Title: HILIC negative-mode metabolite profile of Prochlorococcus MED4 cultures infected with cyanophage P-SSP7

Non-axenic Prochlorococcus MED4 cultures with their associated heterotrophic bacteria were left uninfected or inoculated with the T7-like cyanophage P-SSP7 at a low or high virus-to-host ratio. Filtered cell material was sampled over 48 h, and polar anionic metabolites were quantified per litre of culture. During lytic infection the phage takes over host metabolism to supply building blocks and energy for virion assembly.

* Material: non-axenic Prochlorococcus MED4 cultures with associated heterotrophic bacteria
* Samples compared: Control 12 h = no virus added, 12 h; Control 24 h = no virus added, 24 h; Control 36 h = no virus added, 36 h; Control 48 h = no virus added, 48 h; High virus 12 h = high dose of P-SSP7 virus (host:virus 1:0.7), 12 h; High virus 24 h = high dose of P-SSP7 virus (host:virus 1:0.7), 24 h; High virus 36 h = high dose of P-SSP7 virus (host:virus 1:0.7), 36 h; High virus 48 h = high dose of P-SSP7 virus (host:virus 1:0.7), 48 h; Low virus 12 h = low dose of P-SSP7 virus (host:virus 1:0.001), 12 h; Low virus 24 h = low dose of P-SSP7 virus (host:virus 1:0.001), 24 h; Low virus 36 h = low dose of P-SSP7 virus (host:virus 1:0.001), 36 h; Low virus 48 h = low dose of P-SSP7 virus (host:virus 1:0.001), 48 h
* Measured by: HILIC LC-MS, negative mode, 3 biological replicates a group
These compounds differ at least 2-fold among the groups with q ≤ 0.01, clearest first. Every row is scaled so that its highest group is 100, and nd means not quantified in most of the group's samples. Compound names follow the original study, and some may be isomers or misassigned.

name,Control 12 h,Control 24 h,Control 36 h,Control 48 h,High virus 12 h,High virus 24 h,High virus 36 h,High virus 48 h,Low virus 12 h,Low virus 24 h,Low virus 36 h,Low virus 48 h
N-Acetylglutamic acid,44,32,79,100,17,22,13,6,18,47,55,36
UDP-N-acetylglucosamine,65,53,54,100,25,17,6,5,27,55,44,23
Inosine,8,12,79,78,8,13,67,84,11,19,100,91
Fructose 6-phosphate,31,40,100,67,15,20,26,13,34,43,58,67
Cysteic acid,20,18,27,39,12,40,41,100,8,32,41,71
Trehalose,34,20,57,27,43,39,83,37,32,21,63,100

UDP-N-acetylglucosamine, a cell wall precursor, and N-acetylglutamic acid fall steeply in high-virus cultures by 36–48 h. Inosine is high in all late samples, uninfected ones included, so it mostly follows culture age. Cysteic acid peaks in high-virus cultures at 48 h. Values are per litre of culture and include the heterotrophic bacteria, so lysis-driven loss of biomass contributes to the drops.